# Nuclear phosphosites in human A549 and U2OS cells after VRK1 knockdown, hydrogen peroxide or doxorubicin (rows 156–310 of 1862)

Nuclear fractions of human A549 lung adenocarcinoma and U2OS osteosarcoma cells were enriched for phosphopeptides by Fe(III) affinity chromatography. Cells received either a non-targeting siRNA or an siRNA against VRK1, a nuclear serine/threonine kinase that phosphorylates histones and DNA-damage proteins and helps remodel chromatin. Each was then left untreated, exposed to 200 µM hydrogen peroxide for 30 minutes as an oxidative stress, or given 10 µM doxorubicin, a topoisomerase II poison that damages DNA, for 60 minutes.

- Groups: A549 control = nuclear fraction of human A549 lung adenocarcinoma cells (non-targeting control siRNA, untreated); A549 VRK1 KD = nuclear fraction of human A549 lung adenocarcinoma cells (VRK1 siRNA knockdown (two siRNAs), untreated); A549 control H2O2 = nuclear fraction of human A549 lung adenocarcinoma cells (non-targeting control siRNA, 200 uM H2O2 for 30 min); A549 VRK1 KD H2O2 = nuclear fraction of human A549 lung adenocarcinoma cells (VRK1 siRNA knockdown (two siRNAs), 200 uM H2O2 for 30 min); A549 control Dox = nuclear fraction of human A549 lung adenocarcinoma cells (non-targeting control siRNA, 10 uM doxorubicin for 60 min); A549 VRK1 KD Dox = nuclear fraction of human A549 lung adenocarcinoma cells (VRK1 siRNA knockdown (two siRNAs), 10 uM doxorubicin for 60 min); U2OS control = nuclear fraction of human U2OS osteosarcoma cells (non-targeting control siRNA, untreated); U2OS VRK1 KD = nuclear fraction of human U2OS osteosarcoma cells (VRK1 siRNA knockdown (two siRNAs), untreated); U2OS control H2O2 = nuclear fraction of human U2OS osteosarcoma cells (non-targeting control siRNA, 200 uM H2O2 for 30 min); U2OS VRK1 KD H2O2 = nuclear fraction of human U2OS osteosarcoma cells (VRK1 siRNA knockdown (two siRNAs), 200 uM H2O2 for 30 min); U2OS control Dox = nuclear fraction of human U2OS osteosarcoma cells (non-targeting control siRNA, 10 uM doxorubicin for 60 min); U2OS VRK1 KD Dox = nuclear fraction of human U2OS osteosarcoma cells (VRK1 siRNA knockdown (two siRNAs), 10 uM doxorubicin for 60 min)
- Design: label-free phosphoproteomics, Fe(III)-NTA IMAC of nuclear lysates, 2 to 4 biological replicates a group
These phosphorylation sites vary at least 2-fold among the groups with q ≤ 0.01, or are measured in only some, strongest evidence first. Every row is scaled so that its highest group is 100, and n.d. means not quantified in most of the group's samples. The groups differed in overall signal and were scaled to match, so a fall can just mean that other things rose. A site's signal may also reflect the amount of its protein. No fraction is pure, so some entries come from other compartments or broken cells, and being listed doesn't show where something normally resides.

| Gene name | Site | Accession | A549 control | A549 VRK1 KD | A549 control H2O2 | A549 VRK1 KD H2O2 | A549 control Dox | A549 VRK1 KD Dox | U2OS control | U2OS VRK1 KD | U2OS control H2O2 | U2OS VRK1 KD H2O2 | U2OS control Dox | U2OS VRK1 KD Dox |
| --- | --- | --- | --- | --- | --- | --- | --- | --- | --- | --- | --- | --- | --- | --- |
| MISP3 | S91 | Q96FF7 | 83 | 100 | 81 | 92 | 75 | 85 | 18 | 16 | 16 | 20 | 20 | 18 |
| EPHA2 | Y594 | P29317 | 27 | 33 | 10 | 21 | 23 | 30 | 75 | 75 | 62 | 69 | 100 | 64 |
| SHANK2 | Y917 | Q9UPX8 | 68 | 47 | 31 | 49 | 78 | 100 | 16 | 11 | 12 | 10 | 28 | 26 |
| NELFE | S115 | P18615 | 56 | 59 | 100 | 78 | 20 | 16 | 86 | 96 | 88 | 92 | 19 | n.d. |
| HDGFL2 | S234 | Q7Z4V5 | 11 | n.d. | n.d. | n.d. | 22 | 20 | 68 | 64 | 52 | 51 | 78 | 100 |
| NCOA5 | S151 | Q9HCD5 | 14 | 19 | 19 | 19 | 19 | 10 | 66 | 100 | 58 | 82 | 21 | 30 |
| LMO7 | S706 | Q8WWI1 | 100 | 85 | 66 | 65 | 61 | 53 | 21 | 13 | 18 | 13 | 20 | n.d. |
| TP53BP1 | S518 | Q12888 | 15 | n.d. | 11 | 9 | 8 | n.d. | 67 | 100 | 47 | 55 | 15 | 16 |
| ABCC2 | S908 | Q92887 | 85 | 100 | 46 | 76 | 86 | 89 | 24 | 19 | 25 | 25 | 22 | 19 |
| EPB41L1 | S784 | Q9H4G0 | 99 | 80 | 47 | 49 | 100 | 66 | 35 | 24 | 21 | 15 | 27 | 16 |
| ATRX | S1527 | P46100 | 63 | 60 | 68 | 67 | 93 | 100 | 22 | 20 | 22 | n.d. | 33 | 19 |
| PTPN14 | S642 | Q15678 | n.d. | 14 | 20 | 18 | 21 | 25 | 60 | 100 | 62 | 94 | 69 | 91 |
| HTATSF1 | S481 | O43719 | 7 | n.d. | 100 | 84 | 47 | 48 | 19 | 30 | 77 | 81 | 85 | 75 |
| NES | S905 | P48681 | 2 | n.d. | n.d. | n.d. | n.d. | n.d. | 70 | 96 | 60 | 86 | 57 | 100 |
| TOR1AIP1 | T220 | Q5JTV8 | 88 | 100 | 97 | 94 | 100 | 74 | 17 | 14 | 17 | 14 | 27 | 23 |
| NCOA5 | S96 | Q9HCD5 | 23 | 26 | 28 | 25 | 17 | 16 | 63 | 100 | 72 | 81 | 25 | 30 |
| LARP4B | S718 | Q92615 | 81 | 74 | 75 | 57 | 100 | 82 | 29 | 20 | 23 | 16 | 28 | 24 |
| MISP | S471 | Q8IVT2 | 73 | 61 | 100 | 84 | 91 | 63 | 28 | 19 | 31 | 17 | 34 | 16 |
| TNS1 | S1418 | Q9HBL0 | 45 | n.d. | 22 | n.d. | 29 | 15 | 82 | 97 | 82 | 73 | 100 | 92 |
| RBM14 | S280 | Q96PK6 | 14 | 22 | 66 | 58 | 28 | 30 | 40 | 54 | 75 | 100 | 50 | 60 |
| DSP | S2608 | P15924 | 55 | 77 | 83 | 100 | 86 | 63 | n.d. | n.d. | n.d. | n.d. | 6 | n.d. |
| HMGA1 | S44 | P17096 | 6 | 20 | 40 | 77 | 28 | 33 | 33 | 46 | 79 | 100 | 65 | 87 |
| SSR1 | S268 | P43307 | 100 | 98 | 54 | 64 | 94 | 86 | 23 | 20 | 22 | 20 | 24 | 25 |
| SCRIB | S1378 | Q14160 | 16 | 16 | 14 | 16 | 22 | 25 | 52 | 81 | 41 | 54 | 86 | 100 |
| BASP1 | T36 | P80723 | 100 | 76 | 77 | 79 | 88 | 82 | 25 | 18 | 22 | 15 | 24 | 18 |
| SQSTM1 | S332 | Q13501 | 62 | 77 | 55 | 89 | 51 | 100 | 17 | 18 | 17 | 20 | 25 | 36 |
| ATRX | S598 | P46100 | 50 | 82 | 72 | 100 | 92 | 100 | 24 | 20 | 30 | 24 | 32 | 24 |
| HNF1B | S279 | P35680 | 56 | 81 | 77 | 91 | 100 | 98 | 21 | 20 | 27 | 25 | 37 | 28 |
| MLPH | S201 | Q9BV36 | 100 | 47 | 35 | 51 | 37 | 43 | 6 | n.d. | n.d. | n.d. | n.d. | n.d. |
| KRT18 | S305 | P05783 | 38 | 100 | 40 | 79 | 33 | 50 | 16 | 14 | 14 | 14 | 12 | 18 |
| KRT8 | S35 | P05787 | 65 | 66 | 72 | 81 | 100 | 68 | 12 | 9 | 15 | n.d. | n.d. | n.d. |
| SIRT6 | S330 | Q8N6T7 | 6 | 63 | 68 | 63 | 93 | 80 | 100 | 95 | 64 | 70 | 90 | 83 |
| POLR2A | S1878 | P24928 | 67 | 57 | 69 | 69 | 15 | 16 | 83 | 89 | 96 | 100 | 45 | 41 |
| DDX41 | S68 | Q9UJV9 | 91 | 82 | 68 | 72 | 93 | 100 | 35 | 21 | 30 | 26 | 41 | 35 |
| LMNB1/LMNB2 | S393 | P20700 | 25 | 27 | 23 | 27 | 14 | 22 | 73 | 100 | 72 | 88 | 48 | 87 |
| HMGN1 | S7 | P05114 | 60 | 40 | 100 | 88 | 91 | 51 | 17 | 16 | 24 | 25 | 22 | 20 |
| ZC3H4 | S1104 | Q9UPT8 | 41 | 27 | 27 | 27 | n.d. | 100 | 18 | 14 | 19 | 15 | 91 | 92 |
| FAM83H | S1025 | Q6ZRV2 | 74 | 60 | 85 | 83 | 100 | 78 | 21 | 16 | 31 | 26 | 28 | 22 |
| BAIAP2L1 | S251 | Q9UHR4 | 71 | 61 | 20 | 45 | 38 | 100 | 5 | n.d. | n.d. | n.d. | 6 | 9 |
| DSP | S2825 | P15924 | 100 | 81 | 69 | 68 | 63 | 74 | 11 | n.d. | n.d. | n.d. | n.d. | n.d. |
| ZMYND8 | S425 | Q9ULU4 | 19 | 23 | 27 | 24 | 19 | 21 | 72 | 100 | 56 | 67 | 48 | 57 |
| HNRNPD | S87 | Q14103 | 29 | 35 | 42 | 33 | n.d. | 5 | 68 | 69 | 67 | 100 | 21 | n.d. |
| LMO7 | S1586 | Q8WWI1 | 89 | 100 | 60 | 73 | 56 | 65 | 29 | 27 | 23 | 19 | 23 | 19 |
| MLLT3 | S412 and/or S419 and/or S429 | P42568 | 78 | 65 | 78 | 77 | 94 | 100 | 26 | 21 | 32 | 24 | 40 | 36 |
| LIMCH1 | S973 | Q9UPQ0 | 100 | 75 | 46 | 49 | 56 | 54 | 21 | 23 | 21 | 19 | 27 | 20 |
| PAGR1 | S237 | Q9BTK6 | 100 | 76 | 49 | 55 | 30 | 31 | 20 | 10 | 11 | 7 | 12 | 12 |
| TJP2 | S174 | Q9UDY2 | 23 | 23 | 18 | 18 | 28 | 27 | 72 | 100 | 66 | 94 | 76 | 96 |
| TJP2 | S170 | Q9UDY2 | 23 | 23 | 18 | 18 | 28 | 27 | 72 | 100 | 66 | 91 | 76 | 96 |
| TJP2 | Y1118 | Q9UDY2 | 12 | n.d. | 9 | n.d. | 18 | 14 | 82 | 100 | 86 | 65 | 56 | 56 |
| MCM3 | S672 | P25205 | 24 | 18 | 20 | 19 | 32 | 25 | 82 | 81 | 85 | 95 | 92 | 100 |
| FXR2 | S601 and/or S603 | P51116 | 90 | 86 | 62 | 76 | 74 | 100 | 39 | 27 | 30 | 22 | 39 | 38 |
| PKP4 | S406 | Q99569 | 86 | 75 | 100 | 91 | 86 | 97 | 29 | 20 | 27 | 29 | 30 | 23 |
| ZNF608 | S627 | Q9ULD9 | n.d. | 10 | n.d. | 9 | 16 | n.d. | 83 | 100 | 58 | 71 | 77 | 92 |
| ITPRID2 | S1063 | P28290 | 69 | 74 | 41 | 74 | 45 | 100 | 17 | 25 | 21 | 13 | 22 | 28 |
| AHNAK | S5763 | Q09666 | 100 | 40 | 69 | 35 | 64 | 49 | 18 | 12 | 17 | 17 | 42 | 51 |
| PLEC | S4406 | Q15149 | 60 | 51 | 100 | 47 | 46 | 35 | 16 | 11 | 23 | 15 | 11 | 5 |
| LMO7 | S926 | Q8WWI1 | 100 | 84 | 83 | 76 | 57 | 68 | 28 | 26 | 30 | 22 | 31 | 29 |
| SRSF7 | S173 and/or S175 | Q16629 | <1 | 44 | n.d. | 23 | n.d. | n.d. | 63 | 100 | 43 | 98 | 28 | n.d. |
| DSP | S22 | P15924 | 84 | 92 | 100 | 75 | 69 | 52 | 14 | 9 | 12 | n.d. | n.d. | n.d. |
| HIRIP3 | S330 and/or S332 and/or S333 | Q9BW71 | 26 | 27 | 20 | 21 | 43 | 52 | 45 | 69 | 45 | 60 | 94 | 100 |
| TP53BP1 | S222 | Q12888 | 16 | 14 | 26 | 23 | 39 | 34 | 51 | 50 | 76 | 66 | 100 | 87 |
| NUCKS1 | S58 | Q9H1E3 | n.d. | n.d. | n.d. | n.d. | 69 | 83 | 6 | n.d. | 18 | 7 | 100 | 86 |
| USP42 | S754 | Q9H9J4 | 13 | n.d. | n.d. | 17 | 15 | 20 | 86 | 100 | 65 | 75 | 63 | 74 |
| ZFP91 | S83 | Q96JP5 | 27 | 29 | 24 | 25 | 64 | 66 | 45 | 54 | 48 | 53 | 100 | 94 |
| EIF3G | S42 | O75821 | 87 | 86 | 62 | 77 | 77 | 100 | 27 | 23 | 27 | 19 | 47 | 48 |
| ZDHHC8 | S606 | Q9ULC8 | 31 | n.d. | n.d. | n.d. | 12 | n.d. | 92 | 100 | 72 | 99 | 38 | 37 |
| TPR | T2116 | P12270 | 72 | 50 | 59 | 59 | 82 | 100 | 13 | 8 | 8 | 8 | 20 | 20 |
| LARP1 | S847 | Q6PKG0 | 94 | 74 | 68 | 93 | 94 | 100 | 9 | n.d. | 11 | n.d. | n.d. | n.d. |
| NUCKS1 | S54 | Q9H1E3 | n.d. | n.d. | n.d. | 4 | 53 | 64 | n.d. | n.d. | n.d. | n.d. | 77 | 100 |
| ATRX | S731 | P46100 | 95 | 89 | 100 | 95 | 80 | 73 | 41 | 26 | 38 | 24 | 37 | 19 |
| SCRIB | S1508 | Q14160 | 15 | 16 | 12 | 16 | 24 | 35 | 28 | 40 | 24 | 41 | 85 | 100 |
| ZDHHC5 | T348 | Q9C0B5 | 98 | 100 | 62 | 84 | 99 | 77 | 32 | 26 | 33 | 22 | 47 | 26 |
| H1-5 | S18 | P16401 | 22 | 50 | 57 | 66 | 100 | 76 | 20 | 10 | 22 | 14 | 19 | 10 |
| LARP1 | S766 | Q6PKG0 | 69 | 68 | 53 | 71 | 82 | 100 | 17 | 15 | 17 | 22 | 30 | 27 |
| PNKP | S114 | Q96T60 | 10 | 21 | 70 | 79 | 96 | 100 | 16 | 20 | 52 | 58 | 87 | 93 |
| CAV2 | S18 | P51636 | 80 | 61 | 100 | 67 | 77 | 64 | 25 | 18 | 30 | 14 | 36 | 24 |
| SIPA1L1 | S255 | O43166 | 5 | n.d. | n.d. | n.d. | n.d. | n.d. | 100 | 87 | 74 | 70 | 50 | n.d. |
| ATRX | S729 | P46100 | 95 | 89 | 100 | 95 | 80 | 73 | 41 | 25 | 38 | 24 | 37 | 19 |
| TP53BP1 | S1320 | Q12888 | 19 | 14 | 50 | 42 | 49 | 36 | 36 | 41 | 100 | 96 | 87 | 80 |
| CCNY | S21 | Q8ND76 | 14 | n.d. | n.d. | 15 | 12 | 10 | 100 | 96 | 81 | 86 | 49 | 56 |
| MSH6 | S137 | P52701 | 5 | n.d. | n.d. | n.d. | 78 | 66 | 17 | 17 | n.d. | n.d. | 100 | 84 |
| MATR3 | S4 | P43243 | 31 | 28 | 34 | 33 | 12 | n.d. | 59 | 83 | 66 | 100 | 21 | 30 |
| RBM6 | S362 | P78332 | 44 | 44 | 25 | 22 | 17 | 18 | 100 | 96 | 39 | 33 | 26 | 28 |
| NUCKS1 | T179 | Q9H1E3 | n.d. | n.d. | n.d. | n.d. | 34 | 100 | 2 | n.d. | n.d. | n.d. | 54 | 63 |
| SQSTM1 | S24 | Q13501 | 56 | 89 | 34 | 88 | 42 | 100 | 20 | 28 | 18 | 25 | 28 | 48 |
| PABPN1 | S95 | Q86U42 | 15 | 15 | 64 | 75 | 94 | 88 | 13 | 12 | 41 | 49 | 100 | 95 |
| ATRX | S92 | P46100 | 100 | 78 | 77 | 66 | 67 | 70 | 26 | 17 | 20 | 15 | 20 | n.d. |
| MATR3 | S79 | P43243 | 5 | n.d. | n.d. | n.d. | n.d. | n.d. | 56 | 95 | 99 | 100 | 54 | 41 |
| CLDN2 | S208 | P57739 | 72 | 52 | 68 | 55 | 100 | 64 | 13 | 7 | 10 | 6 | 11 | 8 |
| DSP | S2821 | P15924 | 100 | 87 | 76 | 74 | 67 | 79 | 12 | n.d. | n.d. | n.d. | n.d. | n.d. |
| TJP2 | S1067 | Q9UDY2 | 27 | 27 | 21 | 22 | 23 | 21 | 70 | 85 | 71 | 91 | 73 | 100 |
| PLEC | S1047 | Q15149 | 33 | 27 | 33 | 29 | 19 | 21 | 70 | 78 | 74 | 75 | 83 | 100 |
| MTUS1 | S760 | Q9ULD2 | 27 | 22 | 34 | 30 | 100 | 55 | 7 | n.d. | 9 | n.d. | 13 | 9 |
| ABCC2 | S900 | Q92887 | 87 | 97 | 52 | 82 | 80 | 100 | 28 | 26 | 33 | 23 | 30 | 25 |
| LIMCH1 | S217 | Q9UPQ0 | 100 | 90 | 42 | 37 | 52 | 42 | 33 | 27 | 19 | 13 | 25 | 19 |
| MTUS1 | S1268 | Q9ULD2 | 64 | 40 | 45 | 35 | 94 | 100 | 14 | 14 | 21 | 13 | 21 | 27 |
| KMT2C | S2828 | Q8NEZ4 | 42 | 66 | n.d. | 68 | 68 | 100 | 9 | n.d. | n.d. | 17 | n.d. | n.d. |
| DOCK5 | S1756 | Q9H7D0 | 53 | 53 | 49 | 64 | 100 | 83 | 12 | 12 | 10 | 15 | 11 | 14 |
| GTF2I | S16 | P78347 | 18 | 6 | 17 | n.d. | 100 | 32 | 16 | 10 | 14 | 13 | 30 | 23 |
| CHAMP1 | S282 | Q96JM3 | 29 | 25 | 36 | 23 | 31 | 23 | 98 | 91 | 93 | 78 | 94 | 100 |
| ARID1A | S1184 | O14497 | 20 | 16 | 47 | 45 | 55 | 56 | 32 | 38 | 65 | 82 | 78 | 100 |
| ATAD2 | S1302 | Q6PL18 | n.d. | n.d. | n.d. | n.d. | 7 | n.d. | 79 | 100 | 73 | 86 | 84 | 73 |
| YES1 | Y537 | P07947 | 24 | 30 | 16 | 32 | 22 | 26 | 63 | 93 | 88 | 99 | 83 | 100 |
| MATR3 | S164 | P43243 | 44 | 49 | 62 | 58 | 21 | 16 | 68 | 84 | 89 | 100 | 45 | 38 |
| LMO7 | S1026 | Q8WWI1 | 94 | 99 | 73 | 91 | 64 | 100 | 30 | 23 | 33 | 27 | 31 | 33 |
| KRT8 | S253 | P05787 | 71 | 97 | 75 | 100 | 72 | 87 | 22 | 17 | 19 | 15 | 18 | 15 |
| KRT18 | S31 | P05783 | 55 | 100 | 82 | 91 | 56 | 73 | 19 | 12 | 15 | 10 | 6 | 13 |
| DENND1A | S592 | Q8TEH3 | 100 | 92 | 91 | 100 | 92 | 82 | 30 | 31 | 28 | 25 | 26 | 25 |
| ATRX | S84 | P46100 | 58 | 52 | 98 | 81 | 100 | 53 | 27 | 18 | 29 | 23 | 30 | 17 |
| ATRX | S316 | P46100 | 50 | 72 | 82 | 84 | 90 | 100 | 27 | 20 | 34 | 22 | 31 | 18 |
| GTF3C4 | S652 | Q9UKN8 | 15 | 20 | 27 | 33 | 74 | 69 | 25 | 28 | 36 | 36 | 100 | 95 |
| EIF4G1 | S1187 | Q04637 | 55 | 61 | 44 | 54 | 100 | 75 | 14 | 15 | 11 | 15 | 32 | 30 |
| NPM1 | T199 | P06748 | 17 | 30 | 5 | 9 | 13 | 100 | 9 | 7 | 4 | 6 | 17 | 32 |
| EPS8 | S625 | Q12929 | 67 | 72 | n.d. | 76 | 96 | 100 | n.d. | 19 | 21 | 12 | 26 | 26 |
| AHNAK | S3426 | Q09666 | 76 | 23 | 100 | 33 | 73 | 41 | 14 | 7 | 13 | 14 | 28 | 19 |
| SIPA1L1 | S318 | O43166 | 6 | n.d. | n.d. | n.d. | 16 | 12 | 70 | 93 | 84 | 81 | 97 | 100 |
| PAK4 | T478 | O96013 | 52 | 92 | n.d. | 4 | 4 | n.d. | 100 | 62 | 46 | n.d. | n.d. | 56 |
| TNS1 | S1485 | Q9HBL0 | 20 | n.d. | 18 | n.d. | 27 | n.d. | 55 | 87 | 56 | 75 | 78 | 100 |
| PRRC2B | S480 | Q5JSZ5 | 80 | 79 | 72 | 82 | 99 | 100 | 27 | 19 | 24 | n.d. | 43 | n.d. |
| ZNF326 | S91 | Q5BKZ1 | 13 | n.d. | 19 | 15 | 7 | n.d. | 37 | 61 | 59 | 100 | n.d. | 20 |
| KRT7 | S38 | P08729 | 89 | 98 | 89 | 96 | 100 | 96 | 18 | 12 | 21 | 14 | 36 | 25 |
| IKZF2 | S56 | Q9UKS7 | 6 | n.d. | n.d. | n.d. | 11 | n.d. | 85 | 100 | 79 | 75 | 81 | 70 |
| MISP | S78 | Q8IVT2 | 85 | 70 | 95 | 75 | 100 | 69 | 29 | 23 | 35 | 25 | 42 | 29 |
| MTDH | S298 | Q86UE4 | 30 | 35 | 100 | 70 | 98 | 62 | 14 | 13 | 23 | 23 | 24 | 21 |
| OIP5 | T14 | O43482 | 19 | n.d. | 19 | 18 | 17 | 23 | 74 | 89 | 73 | 88 | 100 | 100 |
| USP42 | S1219 and/or S1222 and/or S1226 | Q9H9J4 | 27 | 31 | 32 | 31 | 32 | 36 | 75 | 98 | 86 | 100 | 87 | 99 |
| ZDHHC5 | S621 | Q9C0B5 | 100 | 86 | 60 | 79 | 67 | 75 | 29 | 22 | 29 | 24 | 23 | 21 |
| AFAP1 | S668 | Q8N556 | 85 | 74 | 88 | 94 | 100 | 89 | 33 | 30 | 34 | 28 | 30 | 22 |
| ARID1B | S1638 | Q8NFD5 | n.d. | 33 | 19 | 18 | 48 | 42 | 93 | 98 | 74 | 75 | 91 | 100 |
| EIF4G2 | T508 | P78344 | 100 | 87 | 51 | 58 | 87 | 76 | 42 | 22 | 21 | 15 | 37 | 35 |
| VIM | S56 | P08670 | 32 | 34 | 18 | 24 | 16 | 25 | 84 | 100 | 73 | 97 | 71 | 86 |
| SCRIB | S1475 | Q14160 | 100 | 92 | 80 | 89 | 100 | 95 | 28 | 27 | 27 | 28 | 38 | 37 |
| MTCL1 | S263 | Q9Y4B5 | 87 | 99 | 66 | 100 | 75 | 97 | 46 | 36 | 34 | 32 | 22 | n.d. |
| LARP1 | S521 | Q6PKG0 | 97 | 89 | 78 | 83 | 100 | 85 | 28 | 34 | 29 | 20 | 41 | 31 |
| LARP1 | S90 | Q6PKG0 | 100 | 95 | 73 | 75 | 93 | 90 | 51 | 32 | 32 | 25 | 41 | 37 |
| CIC | S1405 | Q96RK0 | 81 | 100 | 44 | 73 | 23 | 36 | 23 | 33 | 16 | 22 | n.d. | 18 |
| PLEKHG3 | S741 | A1L390 | 20 | 26 | 23 | 25 | 25 | 23 | 66 | 85 | 72 | 82 | 73 | 100 |
| FAM83H | S892 and/or S903 | Q6ZRV2 | 100 | 85 | 99 | 87 | 73 | 81 | 26 | 28 | 34 | 35 | 31 | 34 |
| SCRIB | S1309 | Q14160 | 43 | 36 | n.d. | 15 | 21 | 31 | 80 | 82 | 63 | 64 | 68 | 100 |
| LARP4B | S601 | Q92615 | 93 | 93 | 98 | 80 | 100 | 54 | 33 | 17 | 27 | 15 | 34 | n.d. |
| SYNPO | S263 | Q8N3V7 | 27 | 15 | 16 | 12 | 13 | 15 | 99 | 100 | 85 | 80 | 68 | 70 |
| FILIP1 | S979 | Q7Z7B0 | 100 | 74 | 59 | 65 | 70 | 61 | 34 | 21 | 38 | 21 | 24 | 17 |
| ZEB1 | S322 | P37275 | 22 | 23 | 20 | 23 | 17 | 27 | 61 | 98 | 63 | 82 | 77 | 100 |
| TMC8 | S522 | Q8IU68 | 94 | 17 | n.d. | 31 | 100 | 50 | 71 | n.d. | 87 | 11 | 75 | 13 |
| SIPA1L3 | S1544 | O60292 | 86 | 86 | 95 | 95 | 100 | 84 | 17 | 15 | 27 | 26 | 20 | 30 |
| SCRIB | S1486 | Q14160 | 100 | 77 | 58 | 62 | 58 | 62 | 33 | 28 | 30 | 23 | 24 | 18 |
| TJP2 | S266 | Q9UDY2 | 18 | 22 | 17 | 16 | 20 | 21 | 75 | 100 | 60 | 88 | 67 | 90 |
| TJP2 | S978 | Q9UDY2 | 12 | n.d. | 16 | n.d. | 9 | n.d. | 68 | 100 | 62 | 85 | 65 | 76 |
| MISP | S397 | Q8IVT2 | 57 | 39 | 100 | 52 | 26 | 25 | 18 | 13 | 19 | 15 | 11 | 13 |
| HIRIP3 | S530 | Q9BW71 | 18 | 24 | 25 | 23 | 49 | 46 | 38 | 65 | 41 | 63 | 100 | 92 |
| ZMYND11 | S421 | Q15326 | 6 | n.d. | 47 | 59 | 100 | 96 | n.d. | n.d. | 25 | 13 | 43 | n.d. |
| MDC1 | T455 | Q14676 | 36 | 29 | 21 | 22 | 18 | 27 | 86 | 100 | 89 | 100 | 73 | 100 |
| EIF4B | S406 | P23588 | 89 | 75 | 65 | 65 | 91 | 100 | 33 | 29 | 27 | 21 | 61 | 44 |
| NBN | S397 | O60934 | 15 | 17 | 100 | 97 | 84 | 47 | 16 | 13 | 62 | 70 | 86 | 67 |
| IRF2BP2 | S175 | Q7Z5L9 | 80 | 100 | 55 | 78 | 58 | 63 | 24 | 14 | 12 | 13 | 22 | 28 |